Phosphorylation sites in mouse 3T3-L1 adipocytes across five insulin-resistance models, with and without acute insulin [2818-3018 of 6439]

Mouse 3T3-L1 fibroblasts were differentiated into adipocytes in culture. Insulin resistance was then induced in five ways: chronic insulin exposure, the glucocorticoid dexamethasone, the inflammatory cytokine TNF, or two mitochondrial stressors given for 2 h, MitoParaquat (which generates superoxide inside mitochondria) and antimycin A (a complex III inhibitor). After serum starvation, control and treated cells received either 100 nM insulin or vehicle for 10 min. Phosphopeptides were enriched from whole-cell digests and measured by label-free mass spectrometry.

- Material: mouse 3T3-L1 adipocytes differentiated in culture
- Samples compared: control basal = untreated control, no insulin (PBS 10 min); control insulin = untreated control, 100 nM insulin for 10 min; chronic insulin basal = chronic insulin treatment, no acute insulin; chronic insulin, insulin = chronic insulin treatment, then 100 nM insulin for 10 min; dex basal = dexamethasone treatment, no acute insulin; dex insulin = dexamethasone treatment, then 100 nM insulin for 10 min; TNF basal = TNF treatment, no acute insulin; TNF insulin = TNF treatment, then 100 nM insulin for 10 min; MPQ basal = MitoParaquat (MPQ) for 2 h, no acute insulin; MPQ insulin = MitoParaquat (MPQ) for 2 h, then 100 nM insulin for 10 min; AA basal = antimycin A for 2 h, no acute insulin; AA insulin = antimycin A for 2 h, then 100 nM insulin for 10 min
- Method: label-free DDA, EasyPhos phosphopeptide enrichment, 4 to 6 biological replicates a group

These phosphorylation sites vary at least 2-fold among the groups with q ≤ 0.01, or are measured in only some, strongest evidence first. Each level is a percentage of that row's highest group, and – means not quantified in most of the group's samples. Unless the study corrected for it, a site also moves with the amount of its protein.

symbol	site	accession	name	control basal	control insulin	chronic insulin basal	chronic insulin, insulin	dex basal	dex insulin	TNF basal	TNF insulin	MPQ basal	MPQ insulin	AA basal	AA insulin
Ebf3	S466 and/or S468	O08791	Transcription factor COE3	99	100	72	71	65	51	35	25	97	97	91	72
Tnrc6b	S1193	Q8BKI2	Trinucleotide repeat-containing gene 6B protein	42	–	72	71	42	100	14	71	28	–	–	–
Mid1ip1	T67	Q9CQ20	Mid1-interacting protein 1	55	67	75	85	28	39	56	61	51	100	60	53
Uba1	S13	Q02053	Ubiquitin-like modifier-activating enzyme 1	62	100	37	35	57	82	50	79	48	89	52	78
Bltp3b	S890	A2RSJ4	Bridge-like lipid transfer protein family member 3B	39	58	41	47	20	52	51	100	31	56	28	52
Kif13a	T1717	Q9EQW7	Kinesin-like protein KIF13A	–	37	–	12	–	20	100	41	–	39	–	25
Ankib1	S885	Q6ZPS6	Ankyrin repeat and IBR domain-containing protein 1	16	100	–	88	76	97	–	83	28	79	10	68
Arhgef2	S931	Q60875	Rho guanine nucleotide exchange factor 2	77	67	62	62	35	30	90	100	65	51	78	83
Eif4b	T420	Q8BGD9	Eukaryotic translation initiation factor 4B	11	61	29	75	29	100	17	91	17	68	13	52
Lmo7	S652	E9PYF4	LIM domain only 7	30	28	–	15	100	98	38	28	27	18	18	16
Map1a	S2209	Q9QYR6	Microtubule-associated protein 1A	27	100	38	50	23	31	43	66	24	87	25	36
Mettl3	S43	Q8C3P7	N(6)-adenosine-methyltransferase catalytic subunit METTL3	–	100	32	26	46	84	40	78	15	96	9	55
Tp53bp1	S429	P70399	TP53-binding protein 1	70	46	64	63	62	37	100	80	69	56	86	60
Cic	S2247	Q924A2	Protein capicua homolog	53	58	99	100	74	81	56	62	47	45	20	88
Mid1ip1	S74	Q9CQ20	Mid1-interacting protein 1	37	75	100	58	15	23	33	36	37	51	51	65
Snx18	S193	Q91ZR2	Sorting nexin-18	85	55	73	63	53	36	100	73	87	70	54	51
Mplkip	S132	Q9D011	M-phase-specific PLK1-interacting protein	42	100	23	76	38	94	37	75	16	86	24	60
Clmp	S361	Q8R373	CXADR-like membrane protein	–	100	–	80	–	38	17	98	5	70	–	39
Amotl1	T814	Q9D4H4	Angiomotin-like protein 1	–	17	4	16	–	100	46	12	–	27	–	39
Sh2b2	S106	Q9JID9	SH2B adapter protein 2	70	61	42	39	100	87	59	61	55	53	49	49
Tns1	T166	E9Q0S6	Tensin-1	26	63	21	27	100	38	16	23	29	51	53	87
Irs2	S728	P81122	Insulin receptor substrate 2	68	91	37	62	92	98	53	63	72	100	74	77
Yap1	T104	P46938	Transcriptional coactivator YAP1	65	52	91	100	41	27	83	45	83	74	64	43
Aarsd1	S88	Q3THG9	Alanyl-tRNA editing protein Aarsd1	54	68	72	85	71	100	87	92	45	64	50	54
Srrm1	T404	Q52KI8	Serine/arginine repetitive matrix protein 1	69	49	54	38	100	77	35	24	78	66	77	100
Ybx1	S100	P62960	Y-box-binding protein 1	–	93	–	24	–	100	–	59	–	80	–	72
Ppp6r2	S669	Q8R3Q2	Serine/threonine-protein phosphatase 6 regulatory subunit 2	29	78	33	53	34	97	30	70	26	100	30	68
Golgb1	S650	E9PVZ8	Golgin B1	31	29	–	–	93	62	34	28	39	27	100	98
Septin5	S327	Q9Z2Q6	Septin-5	84	68	100	92	19	22	60	71	75	56	50	55
Fam117b	S402	Q3U3E2	Protein FAM117B	–	–	100	46	–	–	5	4	6	–	–	4
Matr3	S9	Q8K310	Matrin-3	38	36	39	36	42	37	100	87	37	36	40	39
Ahnak	S2980	E9Q616	AHNAK nucleoprotein	6	22	11	8	27	50	11	12	100	26	9	10
Crtc3	S391	Q91X84	CREB-regulated transcription coactivator 3	22	83	30	15	31	100	19	50	18	93	18	43
Myo9a	S2296	Q8C170	Unconventional myosin-IXa	15	100	42	23	–	30	13	–	22	82	23	34
Plekhg5	S234	Q66T02	Pleckstrin homology domain-containing family G member 5	58	37	29	28	100	77	38	33	54	42	42	32
Arhgef12	S1327	Q8R4H2	Rho guanine nucleotide exchange factor 12	59	100	38	50	23	85	72	94	46	94	37	61
Wdr7	T1162	Q920I9	WD repeat-containing protein 7	19	45	11	18	100	43	9	36	13	36	–	–
Arhgef1	S905	Q61210	Rho guanine nucleotide exchange factor 1	50	100	38	38	25	67	45	62	29	72	36	58
Lmo7	S654	E9PYF4	LIM domain only 7	35	25	19	19	88	100	41	39	–	24	21	–
Homer3	S159	Q99JP6	Homer protein homolog 3	64	70	100	96	47	39	65	60	49	44	46	49
Cav1	S9	P49817	Caveolin-1	68	33	47	38	100	62	44	38	63	36	94	63
Flii	S436	Q9JJ28	Protein flightless-1 homolog	81	51	78	24	12	49	51	40	43	40	100	86
Zdhhc8	S523	Q5Y5T5	Palmitoyltransferase ZDHHC8	95	75	62	66	41	47	100	99	91	84	73	73
Fosl1	Y18	P48755	Fos-related antigen 1	–	20	72	77	–	13	100	–	7	8	–	–
Fam53a	S186	E9PV82	Protein FAM53A	29	84	25	57	50	86	40	69	29	100	26	60
Irs1	S336	P35569	Insulin receptor substrate 1	100	24	35	–	46	11	60	20	60	26	60	22
Irs2	S520	P81122	Insulin receptor substrate 2	24	65	44	61	52	100	25	41	35	88	45	56
Sec16a	S558	E9QAT4	Protein transport protein Sec16A	–	66	–	17	–	100	–	43	–	73	–	46
Nherf1	S273	P70441	Na(+)/H(+) exchange regulatory cofactor NHE-RF1	30	26	26	41	66	51	100	75	43	38	32	28
Eva1b	T72	Q8K2Y3	Protein eva-1 homolog B	16	10	18	10	100	45	30	16	24	24	24	16
Lsm12	T75	Q9D0R8	Protein LSM12	50	55	98	100	63	66	58	48	49	54	50	46
Dbndd2	S120	Q9CRD4	Dysbindin domain-containing protein 2	–	57	–	24	33	26	–	100	–	95	8	38
Map3k7	S412	Q62073	Mitogen-activated protein kinase kinase kinase 7	92	32	55	43	53	40	66	32	100	38	63	35
Srrm2	S452	Q8BTI8	Serine/arginine repetitive matrix protein 2	70	42	31	26	100	60	44	21	63	45	75	61
Pvr	S393	Q8K094	Poliovirus receptor	43	22	46	70	100	60	53	41	34	20	36	13
Mon1a	S79	Q6PDG8	Vacuolar fusion protein MON1 homolog A	–	100	–	42	–	57	17	52	–	75	–	42
Phf2	S848	Q9WTU0	Lysine-specific demethylase PHF2	49	91	45	44	56	100	33	80	37	73	27	63
Nupr1	S58	Q9WTK0	Nuclear protein 1	–	40	63	100	10	–	63	67	24	64	17	25
Mink1	S746	Q9JM52	Misshapen-like kinase 1	61	41	55	57	30	27	100	75	57	43	47	39
Plin1	S132	Q8CGN5	Perilipin-1	19	–	17	5	26	–	12	29	24	16	100	78
Srrm1	S401	Q52KI8	Serine/arginine repetitive matrix protein 1	67	49	54	38	100	77	35	24	78	66	77	100
Foxc2	S218	Q61850	Forkhead box protein C2	43	39	87	100	55	50	44	43	29	32	29	30
Pabir1	S59	Q9DB52	P2R1A-PPP2R2A-interacting phosphatase regulator 1	40	72	28	39	59	91	43	71	51	100	41	66
Gak	S16	Q99KY4	Cyclin-G-associated kinase	8	16	–	18	–	–	–	15	–	10	94	100
Pom121	T604	Q8K3Z9	Nuclear envelope pore membrane protein POM 121	18	49	–	27	52	100	22	36	24	57	28	42
Nfil3	S301	O08750	Nuclear factor interleukin-3-regulated protein	42	60	39	49	69	100	53	53	28	49	34	46
Dcp1a	S335	Q91YD3	mRNA-decapping enzyme 1A	49	90	86	80	62	100	74	71	30	71	29	40
Wdr44	S584	Q6NVE8	WD repeat-containing protein 44	84	64	99	100	11	15	40	33	67	56	43	38
Erbin	S840	Q80TH2	Erbin	46	41	40	31	100	88	87	59	50	37	63	41
Ppp1r13l	S151	Q5I1X5	RelA-associated inhibitor	–	73	–	100	–	77	–	90	–	63	–	29
Hgsnat	S238	Q3UDW8	Heparan-alpha-glucosaminide N-acetyltransferase	58	100	36	27	37	60	72	82	51	77	46	70
Irs2	S3	P81122	Insulin receptor substrate 2	77	75	59	29	90	100	47	51	80	79	75	80
Srrm1	S389	Q52KI8	Serine/arginine repetitive matrix protein 1	68	53	47	30	98	85	33	22	79	63	84	100
Rsrc2	S45	A2RTL5	Arginine/serine-rich coiled-coil protein 2	18	89	20	30	39	60	26	47	34	100	30	64
Zc3h13	S1093	E9Q784	Zinc finger CCCH domain-containing protein 13	65	24	58	44	88	42	60	35	66	32	100	55
Slc4a4	S245	O88343	Electrogenic sodium bicarbonate cotransporter 1	100	62	91	83	39	23	46	48	94	65	65	76
Raf1	S259	Q99N57	RAF proto-oncogene serine/threonine-protein kinase	100	76	50	46	17	25	28	38	64	71	66	96
Ccdc50	T28	Q810U5	Coiled-coil domain-containing protein 50	–	92	–	100	13	91	9	68	11	79	–	45
Akap12	S234	Q9WTQ5	A-kinase anchor protein 12	54	43	50	46	13	–	53	31	59	62	100	64
Lrch4	S21	Q921G6	Leucine-rich repeat and calponin homology domain-containing protein 4	100	19	90	48	–	16	26	–	74	19	43	7
Tnks1bp1	S1375	P58871	182 kDa tankyrase-1-binding protein	58	44	100	78	40	30	65	62	53	40	55	45
Niban2	S686	Q8R1F1	Protein Niban 2	29	23	41	42	100	87	54	37	31	20	28	27
Lmna	S301	P48678	Prelamin-A/C	45	53	62	63	100	94	47	35	47	51	47	43
Cic	S1403	Q924A2	Protein capicua homolog	59	94	80	85	76	100	75	88	62	99	42	60
Lmnb1	T21	P14733	Lamin-B1	16	76	28	–	14	100	76	88	–	32	–	51
Zfyve16	S927	Q80U44	Zinc finger FYVE domain-containing protein 16	–	100	–	–	–	95	–	39	–	78	–	38
Jcad	S1027	Q5DTX6	Junctional cadherin 5-associated protein	29	–	83	71	100	61	63	56	–	11	60	67
Lmo7	S982	E9PYF4	LIM domain only 7	27	64	23	17	–	100	23	37	13	48	21	14
Lbr	S69	Q3U9G9	Delta(14)-sterol reductase LBR	87	78	100	83	19	17	39	79	79	59	74	52
Ubxn1	T192	Q922Y1	UBX domain-containing protein 1	14	88	22	17	20	32	28	30	12	100	12	62
Raph1	S1027	F2Z3U3	Ras association (RalGDS/AF-6) and pleckstrin homology domains 1	44	62	–	73	30	46	93	100	42	57	41	51
Slc4a7	S89	Q8BTY2	Sodium bicarbonate cotransporter 3	90	90	95	100	46	47	81	98	87	85	93	95
Lats1	S204	Q8BYR2	Serine/threonine-protein kinase LATS1	75	42	63	68	56	35	100	62	68	44	57	21
Pea15	S116	Q62048	Astrocytic phosphoprotein PEA-15	72	61	100	98	56	32	71	68	72	55	73	58
Asap1	S1045	Q9QWY8	Arf-GAP with SH3 domain, ANK repeat and PH domain-containing protein 1	62	85	76	70	36	42	98	100	61	73	66	73
Bcl9l	S972	Q67FY2	B-cell CLL/lymphoma 9-like protein	13	31	31	23	20	61	16	27	16	100	18	30
Flna	S1459	Q8BTM8	Filamin-A	73	83	72	79	37	39	100	94	70	73	81	82
Hycc1	S453	Q6P9N1	Hyccin	95	82	57	52	100	88	54	48	81	64	49	44
Cavin1	T34	O54724	Caveolae-associated protein 1	76	37	22	7	100	54	49	32	51	44	53	34
Map4	S914	P27546	Microtubule-associated protein 4	56	53	74	86	39	38	100	82	70	74	84	78
Lpin1	S468	Q91ZP3	Phosphatidate phosphatase LPIN1	29	–	–	–	60	12	–	–	100	5	22	5
Iqsec1	S179	Q8R0S2	IQ motif and SEC7 domain-containing protein 1	90	85	86	72	100	80	54	56	71	67	44	47
Mical1	S777	Q8VDP3	[F-actin]-monooxygenase MICAL1	91	81	56	50	25	35	85	82	100	98	95	77
Mreg	S213	Q6NVG5	Melanoregulin	43	100	39	45	42	62	13	37	34	64	32	43
Cdc42ep1	S207	Q91W92	Cdc42 effector protein 1	57	43	41	40	77	63	100	81	58	55	69	53
Sort1	S819	Q6PHU5	Sortilin	90	83	68	63	37	39	53	54	100	85	96	91
Taf6	S532	Q62311	Transcription initiation factor TFIID subunit 6	32	63	26	39	44	79	24	70	28	100	29	38
Tmem131	S1645	O70472	Transmembrane protein 131	52	53	49	54	86	76	55	58	46	50	100	90
Mtss2	S419	Q6P9S0	Protein MTSS 2	89	100	74	80	45	39	68	76	76	90	52	70
Golga5	S155	Q9QYE6	Golgin subfamily A member 5	21	83	38	65	26	100	27	39	16	74	18	51
Psd3	T1012	Q2PFD7	PH and SEC7 domain-containing protein 3	54	54	59	79	7	21	100	57	50	51	79	46
Dpysl3	T519	Q62188	Dihydropyrimidinase-related protein 3	100	89	–	–	23	22	–	–	–	80	72	72
Hnrnpk	S284	P61979	Heterogeneous nuclear ribonucleoprotein K	62	61	86	100	47	53	70	66	62	66	51	48
Ahnak	S576	E9Q616	AHNAK nucleoprotein	29	43	30	40	61	65	74	100	29	58	35	49
Carhsp1	S31 and/or S33	Q9CR86	Calcium-regulated heat stable protein 1	71	62	96	100	55	40	69	59	79	80	95	79
Nfib	Y290	P97863	Nuclear factor 1 B-type	90	32	53	60	16	10	100	57	61	18	95	30
Ncl	T84	P09405	Nucleolin	51	54	49	54	86	77	55	58	46	50	100	90
Golgb1	S2655	E9PVZ8	Golgin B1	42	30	40	37	100	71	53	42	53	42	49	43
Ubqln2	S25	Q9QZM0	Ubiquilin-2	47	40	91	100	73	59	78	69	54	52	50	43
Sh3pxd2a	S420	O89032	SH3 and PX domain-containing protein 2A	94	55	55	60	87	100	75	56	79	57	52	38
Champ1	S309	Q8K327	Chromosome alignment-maintaining phosphoprotein 1	50	92	45	55	38	100	64	98	42	95	25	54
Nrip1	Y535	Q8CBD1	Nuclear receptor-interacting protein 1	32	43	14	15	100	99	19	17	25	31	51	40
Jmjd1c	S320 and/or T322 and/or T324	Q69ZK6	Probable JmjC domain-containing histone demethylation protein 2C	56	36	100	76	60	39	47	28	63	44	65	39
Zyx	S300	Q62523	Zyxin	22	37	24	73	15	18	90	100	30	55	27	45
Rb1cc1	S628	Q9ESK9	RB1-inducible coiled-coil protein 1	100	–	76	54	–	12	32	33	91	–	63	28
Sdc2	S188	P43407	Syndecan-2	66	74	23	43	11	24	100	72	71	98	82	93
Deptor	S244	Q570Y9	DEP domain-containing mTOR-interacting protein	100	58	37	48	46	64	76	65	78	61	53	42
Gorasp2	S214	Q99JX3	Golgi reassembly-stacking protein 2	32	30	43	41	100	73	64	35	46	37	38	38
Oxr1	S204	Q4KMM3	Oxidation resistance protein 1	100	21	62	69	91	24	60	16	45	–	61	16
Hirip3	S575	Q8BLH7	HIRA-interacting protein 3	41	36	45	52	78	70	100	98	44	51	48	48
Errfi1	T126 and/or T130	Q99JZ7	ERBB receptor feedback inhibitor 1	–	26	–	21	–	100	–	22	–	14	–	–
Jade1	S804	Q6ZPI0	Protein Jade-1	87	–	54	36	100	35	74	22	88	26	84	37
Synm	S1049	Q70IV5	Synemin	20	12	35	35	100	81	43	42	33	15	25	35
Utp14b	S443	Q6EJB6	U3 small nucleolar RNA-associated protein 14 homolog B	24	24	100	69	–	–	20	12	40	37	31	21
Stx12	S142	Q9ER00	Syntaxin-12	38	62	54	78	37	42	66	100	48	87	43	51
Resf1	S910	Q5DTW7	Retroelement silencing factor 1	42	39	50	50	51	45	100	87	44	46	43	36
Tab3	S389	Q571K4	TGF-beta-activated kinase 1 and MAP3K7-binding protein 3	72	62	61	63	100	92	56	44	75	74	84	70
Tenm4	S168	Q3UHK6	Teneurin-4	–	–	99	–	6	–	100	47	–	74	80	55
Mia2	S1240	Q91ZV0	Melanoma inhibitory activity protein 2	57	55	80	53	100	91	50	53	48	41	34	27
Prdx6	T93	O08709	Peroxiredoxin-6	9	10	–	–	100	88	24	–	–	–	22	12
Prickle2	S572	Q80Y24	Prickle-like protein 2	95	79	64	62	18	32	70	49	100	91	88	73
Lpin1	S487	Q91ZP3	Phosphatidate phosphatase LPIN1	100	43	43	61	66	89	11	9	40	20	86	25
Syap1	S245	Q9D5V6	Synapse-associated protein 1	36	31	52	60	58	51	52	41	43	45	100	90
Pcdh7	S1000	A0A0A6YY83	Protocadherin 7	25	24	29	26	–	–	100	100	31	31	29	28
Csf1	S531	P07141	Macrophage colony-stimulating factor 1	33	30	50	49	31	27	87	100	42	34	50	39
Vcan	S2582	Q62059	Versican core protein	19	19	22	21	10	26	100	55	12	20	15	19
Rictor	T1225	Q6QI06	Rapamycin-insensitive companion of mTOR	2	16	–	–	32	25	–	14	–	33	28	100
Dbr1	S520	Q923B1	Lariat debranching enzyme	58	90	39	39	59	87	75	100	40	63	39	64
Dmxl1	S922	Q6PNC0	DmX-like protein 1	–	100	–	–	–	55	–	27	–	73	–	43
Acin1	T1329	Q9JIX8	Apoptotic chromatin condensation inducer in the nucleus	50	34	30	36	100	85	94	73	61	63	75	81
Nhsl2	S800	B1AXH1	NHS-like protein 2	19	79	17	40	35	100	39	74	38	84	33	70
G3bp2	S225	P97379	Ras GTPase-activating protein-binding protein 2	50	49	100	96	52	51	53	47	49	49	53	50
Stim1	S660	P70302	Stromal interaction molecule 1	–	11	–	–	69	100	18	10	33	–	–	–
Tns2	S820	Q8CGB6	Tensin-2	100	95	46	24	92	88	85	98	82	72	63	53
Ahnak	S5287	E9Q616	AHNAK nucleoprotein	42	28	54	53	72	48	67	41	61	45	100	79
Slc4a4	T249	O88343	Electrogenic sodium bicarbonate cotransporter 1	–	40	–	92	17	7	11	–	–	–	–	100
Selenon	S13	D3Z2R5	Selenoprotein N	70	61	72	62	38	35	96	100	73	57	75	63
Wnk1	S172	P83741	Serine/threonine-protein kinase WNK1	56	58	89	100	34	31	40	42	48	49	50	43
Dpf2	S142	Q61103	Zinc finger protein ubi-d4	47	49	70	95	97	78	59	62	42	42	99	100
Vapb	S146	Q9QY76	Vesicle-associated membrane protein-associated protein B	25	73	–	–	85	–	19	34	13	100	85	97
Wfs1	S3 and/or T5	P56695	Wolframin	–	100	6	–	–	9	9	–	7	–	–	11
Pcca	S248	Q91ZA3	Propionyl-CoA carboxylase alpha chain, mitochondrial	37	49	36	–	84	100	21	21	31	34	15	21
Atxn2l	S597	Q7TQH0	Ataxin-2-like protein	47	59	84	100	42	52	73	77	44	60	50	51
Ttyh2	S510	Q3TH73	Protein tweety homolog 2	48	60	59	100	–	24	–	72	–	65	11	63
Atp2b1	S1139	G5E829	Plasma membrane calcium-transporting ATPase 1	40	37	28	24	49	38	54	57	42	33	100	93
Epb41l2	S116	O70318	Band 4.1-like protein 2	65	61	52	47	40	40	100	89	61	57	60	62
Eva1b	S71	Q8K2Y3	Protein eva-1 homolog B	22	20	22	17	100	46	30	50	14	22	21	37
Cspp1	S869	B2RX88	Centrosome and spindle pole associated protein 1	59	37	91	100	69	52	71	57	66	55	60	48
Nrip1	S519	Q8CBD1	Nuclear receptor-interacting protein 1	43	40	30	28	100	78	25	23	54	49	46	44
Mybbp1a	S1325	Q7TPV4	Myb-binding protein 1A	54	87	36	19	43	100	59	86	47	76	59	69
Baiap2	S455	Q8BKX1	BAR/IMD domain-containing adapter protein 2	62	49	97	93	100	88	66	53	59	53	55	45
Tnks1bp1	T238	P58871	182 kDa tankyrase-1-binding protein	60	35	100	94	36	30	83	69	71	65	78	62
Cdc42ep1	S205	Q91W92	Cdc42 effector protein 1	54	39	49	48	55	36	100	73	63	58	78	55
Tnks1bp1	T890	P58871	182 kDa tankyrase-1-binding protein	52	27	94	67	70	12	97	75	36	42	100	76
Rere	S1107	Q80TZ9	Arginine-glutamic acid dipeptide repeats protein	30	21	13	19	–	–	100	90	–	29	26	25
Heg1	S401	E9Q7X6	Protein HEG homolog 1	56	57	52	36	–	14	100	78	79	67	73	74
Prkag2	S122	Q91WG5	5'-AMP-activated protein kinase subunit gamma-2	70	93	38	64	78	100	45	70	55	95	64	96
Dync1li1	S516	Q8R1Q8	Cytoplasmic dynein 1 light intermediate chain 1	32	100	38	50	20	77	9	65	14	59	20	40
Sox5	S439	P35710	Transcription factor SOX-5	59	82	–	13	28	92	–	56	–	100	–	56
Phactr4	S457	Q501J7	Phosphatase and actin regulator 4	36	27	41	53	100	74	51	37	36	23	46	29
Chchd6	S13	Q91VN4	MICOS complex subunit Mic25	47	34	36	29	100	85	88	62	52	44	43	32
Tns1	S867	E9Q0S6	Tensin-1	47	58	38	23	100	100	19	39	52	45	77	69
Zbed3	S201	Q9D0L1	Zinc finger BED domain-containing protein 3	38	76	30	33	32	78	33	59	34	100	32	60
Crocc	S1468	Q8CJ40	Rootletin	25	16	62	–	23	–	19	6	51	100	50	15
Nhsl2	S499	B1AXH1	NHS-like protein 2	34	87	–	61	52	90	23	73	38	100	–	73
Cic	S643	Q924A2	Protein capicua homolog	27	59	25	22	65	88	33	100	29	66	34	47
Vti1b	S145	O88384	Vesicle transport through interaction with t-SNAREs homolog 1B	74	36	61	79	–	–	100	57	61	46	72	46
Dennd4c	S1637	A6H8H2	DENN domain-containing protein 4C	57	48	30	32	99	100	28	35	44	44	72	65
Ccdc88a	S1840	Q5SNZ0	Girdin	40	68	91	100	7	–	56	–	–	53	62	61
Pip4p2	S18	Q9CZX7	Type 2 phosphatidylinositol 4,5-bisphosphate 4-phosphatase	100	62	68	40	27	12	49	32	61	64	74	49
Tanc1	S63	Q0VGY8	Protein TANC1	61	29	47	28	80	44	100	35	83	29	64	22
Lyst	S195	P97412	Lysosomal-trafficking regulator	60	100	31	59	45	50	22	76	39	92	34	65
Rybp	S227	Q8CCI5	RING1 and YY1-binding protein	44	21	60	49	38	35	100	82	35	36	47	27
Pkn2	S305	Q8BWW9	Serine/threonine-protein kinase N2	–	100	–	–	–	58	–	41	–	76	–	32
Sash1	S83	P59808	SAM and SH3 domain-containing protein 1	51	52	46	36	100	76	82	77	60	62	45	49
Scara5	S28	Q8K299	Scavenger receptor class A member 5	–	–	–	–	100	78	10	–	–	–	–	28
Ttc7b	S630	E9Q6P5	Tetratricopeptide repeat protein 7B	100	64	32	25	95	77	62	50	69	46	69	58
Rbm3	S143	O89086	RNA-binding protein 3	42	42	33	37	26	39	61	100	30	50	34	36
Slc12a7	S62	Q9WVL3	Solute carrier family 12 member 7	79	56	46	26	100	79	54	57	85	57	78	70
Map4	S1124	P27546	Microtubule-associated protein 4	37	31	59	64	36	–	100	84	42	33	48	40
Srrm1	S561 and/or S563	Q52KI8	Serine/arginine repetitive matrix protein 1	75	60	55	38	99	75	36	24	77	65	76	100